**Protein levels in right atrium, left atrium and left ventricle of horses with and without atrial fibrillation [1-225 of 451]**

Myocardial biopsies were taken from the right atrium, left atrium and left ventricular wall of horses with early-stage, naturally occurring persistent atrial fibrillation and of control horses. Horses, like humans, develop atrial fibrillation spontaneously and often relapse after treatment. Relapse is thought to reflect electrical, structural and metabolic remodelling of the atria. Comparing the three chambers shows both the normal differences between atrium and ventricle and where the arrhythmia may reshape the tissue.

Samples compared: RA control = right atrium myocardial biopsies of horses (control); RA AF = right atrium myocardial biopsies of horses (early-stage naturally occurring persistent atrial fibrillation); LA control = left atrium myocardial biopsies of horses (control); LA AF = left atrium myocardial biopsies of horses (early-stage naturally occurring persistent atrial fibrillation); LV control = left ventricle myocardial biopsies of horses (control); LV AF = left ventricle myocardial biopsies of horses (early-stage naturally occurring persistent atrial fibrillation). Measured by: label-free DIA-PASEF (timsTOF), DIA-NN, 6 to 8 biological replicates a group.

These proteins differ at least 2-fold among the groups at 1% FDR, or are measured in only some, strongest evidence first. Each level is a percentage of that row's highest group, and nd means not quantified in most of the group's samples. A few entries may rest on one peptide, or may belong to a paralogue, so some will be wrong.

| Gene | Protein name | RA control | RA AF | LA control | LA AF | LV control | LV AF |
| --- | --- | --- | --- | --- | --- | --- | --- |
| MYL7 | Myosin light chain 7 | 100 | 80 | 98 | 61 | <1 | <1 |
| MYL2 | Isoform of A0A3Q2HCS5, Myosin light chain 2 | 3 | 2 | 1 | 1 | 100 | 59 |
| MYL4 | Isoform of A0A9L0S8W3, Myosin light chain 4 | 100 | 88 | 87 | 60 | 3 | 1 |
| CA3 | Carbonic anhydrase 3 | 100 | 70 | 66 | 35 | 3 | 4 |
| PRELP | Proline and arginine rich end leucine rich repeat protein | 69 | 100 | 63 | 100 | 10 | 14 |
| MYL3 | Isoform of A0A9L0TG32, Myosin light chain 3 | 23 | 8 | 4 | 3 | 100 | 77 |
| LOC100067589 | N-acetyllactosaminide alpha-1,3-galactosyltransferase | 10 | 9 | 24 | 18 | 88 | 100 |
| MFAP4 | Isoform of F6ZHA6, Microfibril associated protein 4 | 58 | 100 | 42 | 58 | 9 | 10 |
| SH3RF2 | Isoform of F6YV64, SH3 domain containing ring finger 2 | 34 | 26 | nd | 5 | 100 | 87 |
| TGM2 | Isoform of F7DA17, Transglutaminase 2 | 21 | 7 | 24 | 7 | 100 | 41 |
| ANKRD2 | Isoform of F6Y1S2, Ankyrin repeat domain 2 | 11 | 7 | 4 | 12 | 100 | 62 |
| DKK3 | Isoform of F6WE78, Dickkopf WNT signaling pathway inhibitor 3 | 64 | 100 | 52 | 92 | 10 | 11 |
| ASPN | Isoform of A0A9L0SRJ6, Asporin | 73 | 77 | 49 | 100 | nd | 5 |
| BCAT1 | Isoform of A0A9L0T9P7, Branched-chain-amino-acid aminotransferase | 66 | 100 | 75 | 95 | 19 | 12 |
| KLHL41 | Kelch like family member 41 | 52 | 63 | 68 | 100 | 22 | 24 |
| CKMT2 | Isoform of F6X8T2, creatine kinase | 39 | 26 | 22 | 23 | 100 | 88 |
| DPYSL2 | Dihydropyrimidinase like 2 | 100 | 97 | 79 | 86 | 35 | 29 |
| GPT | alanine transaminase | 28 | 25 | 25 | 20 | 100 | 78 |
| RBM3 | Isoform of A0A9L0TE13, RNA binding motif protein 3 | 95 | 97 | 100 | 79 | 40 | 26 |
| GPD1 | Glycerol-3-phosphate dehydrogenase | 33 | 29 | 26 | 26 | 100 | 93 |
| CALU | Calumenin | 52 | 100 | 57 | 88 | 22 | 18 |
| LGALS3 | Galectin | 70 | 100 | 59 | 84 | 28 | 23 |
| SRL | Sarcalumenin | 24 | 15 | 48 | 36 | 65 | 100 |
| DDAH1 | dimethylargininase | 31 | 39 | 29 | 38 | 100 | 88 |
| EPHX1 | Isoform of A0A9L0TSG4, Epoxide hydrolase 1 | 69 | 73 | 100 | 95 | 17 | nd |
| GSN | Gelsolin | 74 | 100 | 77 | 77 | 33 | 26 |
| ADISSP | Isoform of F6Q0K8, Adipose-secreted signaling protein | 33 | 20 | 38 | 33 | 73 | 100 |
| BBOX1 | gamma-butyrobetaine dioxygenase | 75 | 68 | 15 | 18 | 100 | 61 |
| LAMB1 | Laminin subunit beta 1 | 27 | 26 | 21 | 30 | 100 | 86 |
| ZFYVE26 | Isoform of F7ASH2, Zinc finger FYVE domain-containing protein 26 | 22 | 23 | 21 | 30 | 98 | 100 |
| PAM | Isoform of A0A5F5PQU7, Peptidylglycine alpha-amidating monooxygenase | 70 | 67 | 100 | 99 | 33 | 22 |
| OGN | Isoform of F6PVJ6, Osteoglycin | 100 | 99 | 65 | 53 | 29 | 23 |
| SPON1 | Isoform of F6TRQ6, Spondin 1 | 66 | 100 | 69 | 97 | 37 | 23 |
| ACAT1 | Acetyl-CoA acetyltransferase 1 | 36 | 28 | 41 | 25 | 100 | 82 |
| LOC106781327 | Isoform of A0A9L0T441, Equ c 2 allergen | 16 | 26 | 20 | 29 | 64 | 100 |
| FHL1 | Isoform of A0A9L0R1E1, Four and a half LIM domains 1 | 57 | 64 | 83 | 100 | 30 | 17 |
| CAT | Catalase | 38 | 40 | 22 | 22 | 100 | 93 |
| LAMA2 | Isoform of A0A9L0S8T8, Laminin subunit alpha 2 | 34 | 33 | 27 | 36 | 100 | 91 |
| CD44 | CD44 antigen | 51 | 100 | 41 | 89 | 23 | 24 |
| PCP4L1 | Purkinje cell protein 4 like 1 | 53 | 28 | 35 | 20 | 100 | 95 |
| THY1 | Thy-1 cell surface antigen | 73 | 100 | 58 | 76 | 23 | 24 |
| AK4 | Isoform of A0A3Q2LTD9, Adenylate kinase 4, mitochondrial | 48 | 45 | 59 | 100 | 18 | 28 |
| LOC100051065 | Carboxylic ester hydrolase | 69 | 86 | 100 | 90 | 29 | 24 |
| MXRA5 | Isoform of F6PJV0, Matrix remodeling associated 5 | 74 | 30 | 70 | 21 | 100 | 19 |
| DES | Isoform of A0A3Q2H6B4, Desmin | 79 | 100 | 74 | 89 | 30 | 27 |
| COL1A1 | Isoform of A0A9L0RB71, Collagen type I alpha 1 chain | 88 | 100 | 92 | 84 | 30 | 21 |
| TUBA1A | Isoform of A0A5F5PZX6, Tubulin alpha chain | 100 | 54 | 88 | 47 | 52 | 21 |
| MT-CO1 | Cytochrome c oxidase subunit 1 | 16 | 68 | 20 | 78 | 21 | 100 |
| NT5C1A | 5'-nucleotidase, cytosolic IA | 42 | 28 | 40 | 33 | 100 | 87 |
| G6PC1 | Isoform of F7CY60, Amine oxidase | 100 | 98 | 63 | 75 | 32 | 33 |
| ADSS1 | Adenylosuccinate synthetase isozyme 1 | 55 | 42 | 42 | 33 | 84 | 100 |
| EFEMP1 | EGF containing fibulin extracellular matrix protein 1 | 74 | 92 | 62 | 100 | 34 | 37 |
| ACADS | Acyl-CoA dehydrogenase short chain | 41 | 31 | 39 | 29 | 100 | 77 |
| VCAN | Isoform of A0A5F5Q0F6, Versican | 40 | 100 | 45 | 74 | 28 | 26 |
| PKIA | cAMP-dependent protein kinase inhibitor alpha | 52 | 55 | 31 | 33 | 100 | 91 |
| APOH | Beta-2-glycoprotein 1 | 94 | 100 | 75 | 80 | 38 | 29 |
| PLG | Plasminogen | 100 | 78 | 85 | 63 | 32 | 29 |
| TRPV6 | Isoform of A0A5F5Q474, Transient receptor potential cation channel subfamily V member 6 | 84 | 23 | 58 | 18 | 100 | 31 |
| ECI1 | Enoyl-CoA delta isomerase 1 | 41 | 37 | 36 | 36 | 81 | 100 |
| ADI1 | Acireductone dioxygenase | 49 | 47 | 51 | 42 | 94 | 100 |
| GC | Vitamin D-binding protein | 89 | 100 | 79 | 94 | 27 | 31 |
| SMYD2 | SET and MYND domain containing 2 | 21 | 24 | 34 | 29 | 100 | 89 |
| FABP3 | Isoform of F6Q6W4, Fatty acid binding protein 3 | 40 | 39 | 37 | 31 | 100 | 78 |
| GET4 | Isoform of A0A9L0TQE0, Guided entry of tail-anchored proteins factor 4 | 74 | 100 | nd | 9 | nd | nd |
| AOC3 | Amine oxidase | 100 | 85 | 73 | 69 | 40 | 31 |
| CTH | Cystathionine gamma-lyase | 50 | 37 | 36 | 31 | 100 | 99 |
| DSTN | Destrin, actin depolymerizing factor | 69 | 98 | 79 | 100 | 36 | 40 |
| ACSS1 | Acetyl-coenzyme A synthetase | 38 | 42 | 34 | 42 | 83 | 100 |
| F2 | Prothrombin | 85 | 100 | 67 | 71 | 37 | 33 |
| CRYL1 | Crystallin lambda 1 | 52 | 53 | 41 | 44 | 100 | 87 |
| FBLN1 | Fibulin-1 | 86 | 100 | 62 | 89 | 32 | 40 |
| NID1 | Nidogen 1 | 44 | 37 | 35 | 36 | 100 | 88 |
| FAH | Isoform of A0A9L0TDU3, Fumarylacetoacetate hydrolase | 82 | 67 | 100 | 70 | 42 | 34 |
| ALDH1A3 | Isoform of A0A9L0SS01, Aldehyde dehydrogenase 1 family member A3 | 29 | 29 | 35 | 44 | 99 | 100 |
| SBSPON | Isoform of A0A9L0TI04, Somatomedin B and thrombospondin type 1 domain containing | 28 | 30 | 26 | 26 | 97 | 100 |
| HOMER1 | Isoform of F7AFV9, Homer scaffold protein 1 | 46 | 56 | 38 | 54 | 100 | 98 |
| LAMC1 | Isoform of F7CV04, Laminin subunit gamma 1 | 39 | 36 | 32 | 38 | 100 | 77 |
| HSD17B4 | Isoform of A0A3Q2L8I3, Hydroxysteroid 17-beta dehydrogenase 4 | 58 | 44 | 61 | 41 | 100 | 95 |
| LUM | Lumican | 75 | 71 | 62 | 100 | 29 | 35 |
| KCNH1 | Potassium voltage-gated channel subfamily H member 1 | 69 | 26 | 60 | 15 | 100 | 24 |
| SERPINF1 | Serpin family F member 1 | 85 | 100 | 72 | 70 | 47 | 31 |
| GSTM3 | Glutathione S-transferase mu 3 | 98 | 100 | 99 | 90 | 62 | 41 |
| VIM | Isoform of F7B5C4, Vimentin | 100 | 66 | 77 | 79 | 31 | 23 |
| KCTD12 | Potassium channel tetramerization domain containing 12 | 100 | 64 | 66 | 53 | 49 | 21 |
| AKR1B1 | Isoform of A0A3Q2HCD2, Aldo-keto reductase family 1 member B | 50 | 56 | 49 | 45 | 100 | 98 |
| SOD3 | Isoform of A0A9L0SUY6, Superoxide dismutase | 100 | 78 | 55 | 67 | 44 | 31 |
| SERPINA10 | Serpin family A member 10 | 100 | 66 | 61 | 54 | 28 | 27 |
| OAT | Ornithine aminotransferase | 69 | 96 | 83 | 100 | 41 | 44 |
| GPX4 | Isoform of A0A9L0SC65, Glutathione peroxidase | 47 | 36 | 43 | 33 | 100 | 70 |
| MACROD1 | Isoform of A0A9L0RA21, Mono-ADP ribosylhydrolase 1 | 40 | 32 | 45 | 49 | 84 | 100 |
| A0A9L0RZX4 | Cytochrome c oxidase subunit 6B1 | 29 | 86 | 30 | 96 | 40 | 100 |
| MFGE8 | Isoform of F7B0S3, Milk fat globule EGF and factor V/VIII domain containing | 65 | 100 | 63 | 87 | 39 | 38 |
| CLEC3B | C-type lectin domain family 3 member B | 72 | 100 | 65 | 66 | 44 | 31 |
| PDLIM1 | PDZ and LIM domain 1 | 36 | 40 | 44 | 56 | 100 | 71 |
| F12 | Coagulation factor XII | 71 | 100 | 67 | 99 | 33 | 36 |
| ANK2 | Isoform of F6SQP2, Ankyrin 2 | 71 | 100 | 74 | 88 | 29 | 33 |
| DDO | D-aspartate oxidase | 43 | 32 | 45 | 27 | 100 | 61 |
| PREP | Isoform of A0A9L0R1L6, Prolyl endopeptidase | 49 | 68 | 48 | 64 | 89 | 100 |
| LGALS1 | Isoform of A0A9L0R105, Galectin 1 | 78 | 100 | 63 | 82 | 47 | 35 |
| DDC | Isoform of A0A9L0R596, Dopa decarboxylase | 68 | 70 | 100 | 96 | 27 | 24 |
| CFH | Sushi domain-containing protein | 100 | 77 | 68 | 62 | 34 | 32 |
| SPG11 | Isoform of A0A5F5PNR3, SPG11 vesicle trafficking associated, spatacsin | 34 | 27 | 52 | 34 | 100 | 75 |
| GLUL | Glutamate-ammonia ligase | 45 | 50 | 41 | 47 | 100 | 98 |
| DPYSL3 | Dihydropyrimidinase like 3 | 82 | 100 | 58 | 67 | 44 | 37 |
| PRPH | Peripherin | nd | 18 | 100 | 12 | nd | nd |
| COL15A1 | Isoform of F6Q947, Collagen type XV alpha 1 chain | 78 | 85 | 100 | 91 | 58 | 35 |
| COL3A1 | Isoform of A0A9L0T3T3, Collagen type III alpha 1 chain | 54 | 61 | 44 | 100 | 15 | nd |
| SDHC | Isoform of F7D5F3, Succinate dehydrogenase cytochrome b560 subunit, mitochondrial | 21 | 54 | 24 | 69 | 40 | 100 |
| SERPINC1 | Isoform of A0A9L0S3J2, Serpin family C member 1 | 81 | 100 | 74 | 59 | 28 | 35 |
| SLC16A1 | Solute carrier family 16 member 1 | 32 | 62 | 39 | 80 | 62 | 100 |
| PGM5 | Isoform of F7DQ57, Phosphoglucomutase 5 | 74 | 68 | 100 | 65 | 45 | 31 |
| RCN1 | Reticulocalbin 1 | 87 | 100 | 94 | 62 | 39 | 27 |
| DYNLL1 | Uncharacterized protein | 88 | 41 | 100 | 37 | 76 | 29 |
| PCBD1 | Isoform of A0A9L0SNJ1, Pterin-4 alpha-carbinolamine dehydratase 1 | 95 | 100 | 96 | 91 | 64 | 45 |
| PFKP | Isoform of A0A5F5PZA2, 6-phosphofructokinase | 41 | 82 | 48 | 88 | 97 | 100 |
| A1BG | Alpha-1-B glycoprotein | 74 | 100 | 63 | 78 | 35 | 45 |
| ARMT1 | Isoform of F6UY34, Sugar phosphate phosphatase | 49 | 48 | 48 | 47 | 95 | 100 |
| A0A9L0S2L4 | AHNAK nucleoprotein 2 | 100 | 89 | 87 | 59 | 54 | 26 |
| BLVRA | Isoform of A0A9L0T5K6, Biliverdin reductase A | 95 | 82 | 100 | 98 | 55 | 42 |
| APOA2 | Apolipoprotein A-II | 100 | 57 | 91 | 58 | 26 | 23 |
| NES | Nestin | 62 | 90 | 57 | 100 | 35 | 36 |
| AQP1 | Aquaporin-1 | 70 | 83 | 100 | 71 | 40 | 32 |
| OGDHL | Isoform of A0A3Q2H7S8, oxoglutarate dehydrogenase (succinyl-transferring) | 34 | 35 | 48 | 39 | 93 | 100 |
| ECM1 | Extracellular matrix protein 1 | 95 | 100 | 75 | 75 | 47 | 38 |
| MCM6 | Isoform of F6YYN8, Minichromosome maintenance complex component 6 | 100 | 93 | 79 | 68 | 48 | 36 |
| PDLIM5 | Isoform of A0A5F5PHG7, PDZ and LIM domain 5 | 57 | 34 | 55 | 35 | 100 | 74 |
| SPI2 | Alpha-1-antitrypsin | 84 | 100 | 72 | 76 | 37 | 40 |
| C5 | Complement C5 | 100 | 87 | 73 | 67 | 43 | 30 |
| PHOSPHO1 | Isoform of F6XQJ9, Phosphoethanolamine/phosphocholine phosphatase 1 | 69 | 37 | 74 | 40 | 100 | 85 |
| NDRG2 | Protein NDRG2 | 60 | 56 | 51 | 43 | 100 | 96 |
| DHTKD1 | Isoform of F6YFS5, Dehydrogenase E1 and transketolase domain containing 1 | 64 | 51 | 52 | 40 | 100 | 98 |
| CD109 | Isoform of A0A3Q2H3X2, CD109 molecule | 95 | 100 | 81 | 78 | 50 | 29 |
| EMILIN1 | Elastin microfibril interfacer 1 | 88 | 100 | 80 | 89 | 41 | 52 |
| SERPINB1 | Leukocyte elastase inhibitor | 67 | 66 | 100 | 78 | 35 | 36 |
| KNG1 | Kininogen 1 | 82 | 100 | 60 | 71 | 35 | 36 |
| STAT4 | Signal transducer and activator of transcription 4 | nd | 80 | 19 | 100 | nd | 26 |
| RCN3 | Reticulocalbin 3 | 97 | 100 | 66 | 85 | 33 | 27 |
| ECHDC2 | Isoform of A0A9L0TC76, Enoyl-CoA hydratase domain containing 2 | 59 | 43 | 61 | 39 | 100 | 83 |
| APOA1 | Apolipoprotein A1 | 98 | 100 | 89 | 99 | 29 | 28 |
| VWA3B | Isoform of A0A9L0RMR4, von Willebrand factor A domain containing 3B | 34 | 18 | 60 | 56 | 100 | 83 |
| SRSF7 | Isoform of A0A9L0S897, Serine and arginine rich splicing factor 7 | 72 | 100 | 79 | 75 | 39 | 51 |
| CPOX | Coproporphyrinogen oxidase | 46 | 38 | 42 | 32 | 100 | 59 |
| NASP | Isoform of A0A5F5PSF2, Aldo-keto reductase family 1 member A1 | 68 | 75 | 100 | 85 | 47 | 38 |
| FER1L5 | Isoform of A0A3Q2H5Y9, Fer-1 like family member 5 | 100 | nd | 56 | 31 | 92 | 91 |
| MDP1 | Isoform of F7AA29, Magnesium dependent phosphatase 1 | 46 | 30 | 49 | 42 | 100 | 92 |
| NADK2 | Isoform of A0A3Q2GYY5, NAD(+) kinase | 52 | 49 | 60 | 58 | 83 | 100 |
| COL18A1 | Collagen type XVIII alpha 1 chain | 91 | 100 | 72 | 85 | 49 | 39 |
| B2M | Beta-2-microglobulin | 78 | 100 | 76 | 79 | 43 | 44 |
| PLCXD3 | Isoform of A0A9L0RC93, Phosphatidylinositol specific phospholipase C X domain containing 3 | nd | nd | nd | 19 | 25 | 100 |
| ABI3BP | Isoform of A0A3Q2KRV3, ABI family member 3 binding protein | 63 | 100 | 79 | 88 | 37 | 36 |
| THAP4 | THAP domain containing 4 | 23 | 18 | 63 | 20 | 100 | 89 |
| P02801 | Metallothionein-1B | 75 | 50 | 100 | 30 | 32 | 28 |
| LOC100051562 | Lipocalin/cytosolic fatty-acid binding domain-containing protein | 49 | 100 | 42 | 73 | 27 | 53 |
| FOLR2 | Folate receptor beta | 81 | 100 | 79 | 88 | 37 | 49 |
| C3 | Complement C3 | 80 | 100 | 54 | 59 | 33 | 36 |
| HRC | Isoform of A0A9L0SB29, Histidine rich calcium binding protein | 66 | 45 | 52 | 41 | 100 | 90 |
| NIT1 | Nitrilase 1 | 57 | 62 | 48 | 52 | 95 | 100 |
| CYP2U1 | Isoform of F7CPH9, Cytochrome P450 family 2 subfamily U member 1 | 65 | 54 | 55 | 37 | 100 | 65 |
| PFKFB2 | Isoform of F6PPT4, 6-phosphofructo-2-kinase/fructose-2,6-biphosphatase 2 | 38 | 38 | 54 | 44 | 91 | 100 |
| H2AZ2 | Isoform of A0A5F5PRD9, Histone H2A | 66 | 51 | 100 | 55 | 40 | 23 |
| AFP | Alpha-fetoprotein | 42 | 100 | 39 | 66 | 45 | 69 |
| DCN | Decorin | 91 | 76 | 100 | 89 | 43 | 37 |
| NDUFC1 | NADH:ubiquinone oxidoreductase subunit C1 | 24 | 53 | 33 | 75 | 61 | 100 |
| DECR1 | 2,4-dienoyl-CoA reductase 1 | 47 | 35 | 43 | 35 | 100 | 66 |
| SERPINF2 | Isoform of A0A9L0TER8, Serpin family F member 2 | 85 | 100 | 71 | 80 | 46 | 49 |
| A0A9L0R9S5 | Ig-like domain-containing protein | 100 | 67 | 80 | 35 | 44 | 30 |
| CFD | Complement factor D | 83 | 100 | 60 | 69 | 44 | 39 |
| RAB3GAP2 | Isoform of F7DAH6, RAB3 GTPase activating non-catalytic protein subunit 2 | 41 | 68 | 55 | 100 | 31 | 38 |
| MYL6 | Isoform of A0A3Q2LC54, Myosin light chain 6 | 87 | 94 | 100 | 61 | 35 | 42 |
| GCHFR | GTP cyclohydrolase I feedback regulator | 58 | nd | 60 | 23 | nd | 100 |
| HSD17B8 | Hydroxysteroid 17-beta dehydrogenase 8 | 71 | 46 | 75 | 40 | 100 | 97 |
| TGFBI | Transforming growth factor beta induced | 82 | 100 | 55 | 99 | 49 | 36 |
| RPSA | Ribosomal protein SA | 100 | 92 | 96 | 79 | 90 | 41 |
| LTBP4 | Isoform of A0A3Q2GSE1, Latent transforming growth factor beta binding protein 4 | 63 | 100 | 51 | 65 | 50 | 40 |
| AK2 | Isoform of F6XJN4, Adenylate kinase 2 | 50 | 43 | 57 | 50 | 100 | 87 |
| TPPP3 | Tubulin polymerization promoting protein family member 3 | 69 | 100 | 52 | 95 | 42 | 41 |
| CLTA | Isoform of A0A5F5PEW2, Clathrin light chain A | 100 | 100 | 86 | 79 | 70 | 35 |
| LOC100055297 | trypsin | 30 | 93 | 35 | 91 | 40 | 100 |
| HPX | Hemopexin | 94 | 100 | 65 | 68 | 40 | 43 |
| CFI | Isoform of A0A9L0RE17, Complement factor I | 100 | 94 | 80 | 62 | 50 | 39 |
| PRKACA | cAMP-dependent protein kinase | 58 | 50 | 62 | 61 | 94 | 100 |
| SLC29A1 | Solute carrier family 29 member 1 | 100 | 87 | 99 | 80 | 58 | 32 |
| PLN | Cardiac phospholamban | 72 | 83 | 87 | 100 | 46 | 33 |
| PPP1R14C | Isoform of A0A9L0S131, Protein phosphatase 1 regulatory subunit 14 | 34 | 68 | 36 | 64 | 71 | 100 |
| SH3BGRL | SH3 domain-binding glutamic acid-rich-like protein | 100 | 100 | 95 | 86 | 60 | 44 |
| GRK2 | Isoform of A0A9L0RS43, G protein-coupled receptor kinase | 52 | 29 | 59 | 33 | 100 | 74 |
| TAGLN | Transgelin | 44 | 100 | 54 | 60 | 23 | 26 |
| A0A5F5PJ00 | Ig-like domain-containing protein | 100 | 85 | 81 | 46 | 33 | 27 |
| PCNT | Isoform of A0A3Q2GS23, Pericentrin | 47 | 35 | 59 | 30 | 100 | 69 |
| SDHD | Succinate dehydrogenase complex subunit D | 31 | 50 | 36 | 54 | 79 | 100 |
| GMPS | Isoform of A0A9L0S3X9, Guanine monophosphate synthase | 76 | 37 | 71 | 72 | 68 | 100 |
| AGT | Isoform of F6W4R2, Angiotensinogen | 96 | 100 | 81 | 79 | 50 | 42 |
| ALDH1A1 | Aldehyde dehydrogenase 1A1 | 62 | 55 | 41 | 45 | 100 | 84 |
| CD34 | CD34 molecule | 66 | 100 | 42 | 62 | 41 | 33 |
| TTR | Transthyretin | 100 | 87 | 78 | 61 | 54 | 38 |
| ACOT13 | Acyl-CoA thioesterase 13 | 54 | 30 | 65 | 41 | 100 | 64 |
| ACTBL2 | Actin beta like 2 | 68 | 71 | 100 | 77 | 45 | 24 |
| NENF | Neudesin neurotrophic factor | 61 | 47 | 62 | 39 | 100 | 56 |
| ABAT | 4-aminobutyrate aminotransferase, mitochondrial | 100 | 96 | 77 | 72 | 41 | 37 |
| CNN1 | Calponin 1 | 57 | 100 | 48 | 48 | 36 | 24 |
| TSTD3 | Sulfurtransferase | 100 | 62 | 59 | 45 | 37 | 41 |
| LMNA | Isoform of A0A9L0RWC4, Lamin A/C | 100 | 66 | 60 | 48 | 54 | 33 |
| LRP1 | Isoform of F6PMY4, LDL receptor related protein 1 | 84 | 100 | 74 | 96 | 47 | 46 |
| MYOM2 | Isoform of F7AS17, Myomesin 2 | 100 | 72 | 78 | 69 | 62 | 30 |
| C2 | Complement C2 | 81 | 100 | 66 | 74 | 45 | 44 |
| ZNF473 | Zinc finger protein 473 | 65 | 26 | 76 | 42 | 100 | 80 |
| CSRP1 | Isoform of A0A9L0SM87, Cysteine and glycine rich protein 1 | 67 | 100 | 75 | 52 | 40 | 30 |
| CAV1 | Caveolin-1 | 69 | 100 | 92 | 94 | 48 | 44 |
| ALDOC | Fructose-bisphosphate aldolase | 100 | 59 | 79 | 37 | 68 | 45 |
| CKB | Creatine kinase B | 32 | 38 | 69 | 72 | 100 | 64 |
| PDGFRB | Isoform of F6Q748, Platelet-derived growth factor receptor beta | 69 | 100 | 61 | 85 | 40 | 49 |
| MARK1 | Isoform of A0A3Q2LKQ3, non-specific serine/threonine protein kinase | 28 | 42 | 61 | 59 | 58 | 100 |
| HRG | Histidine rich glycoprotein | 100 | 85 | 79 | 64 | 50 | 39 |
| RNASE4 | Isoform of F7ATC2, Ribonuclease A B1 | 76 | 100 | 70 | 93 | 41 | 54 |
| S100A4 | Protein S100 | 66 | 71 | 72 | 100 | 27 | 27 |
| GLIPR2 | GLI pathosis related 2 | 84 | 100 | 55 | 72 | 44 | 27 |
| HMGCL | Hydroxymethylglutaryl-CoA lyase, mitochondrial | 62 | 48 | 59 | 48 | 100 | 86 |
| SERPING1 | Serpin family G member 1 | 85 | 100 | 61 | 72 | 39 | 44 |
| CLIC1 | Chloride intracellular channel protein | 96 | 100 | 90 | 91 | 51 | 44 |
| TINAGL1 | Isoform of A0A9L0S2I3, Tubulointerstitial nephritis antigen like 1 | 47 | 46 | 56 | 47 | 100 | 80 |
| PARP1 | Isoform of A0A3Q2HCI1, Poly | 51 | 67 | 100 | 80 | 23 | 41 |
| LMAN1 | Isoform of F6WCE5, Lectin, mannose binding 1 | 100 | 50 | 86 | 47 | 92 | 37 |
| ATRN | Isoform of F6YWX3, Attractin | 81 | 100 | 83 | 89 | 28 | 57 |
| GARIN5B | Isoform of F7BGV3, Golgi associated RAB2 interactor family member 5B | 33 | 100 | 37 | 72 | 32 | 72 |
| ALDOA | Isoform of A0A3Q2L254, Fructose-bisphosphate aldolase | 66 | 54 | 64 | 46 | 100 | 81 |

The atrial myosin light chains MYL7 and MYL4 are high in both atria and barely detected in the left ventricle, while the ventricular light chains MYL2 and MYL3 peak there, as expected for these chambers. Extracellular matrix proteins such as PRELP, asporin and DKK3 are much higher in the atria than in the ventricle and tend to be highest in atria from horses with fibrillation, which fits the atrial matrix remodelling this condition is known for. Plasma proteins such as histidine-rich glycoprotein and complement factor D come partly from blood in the biopsies.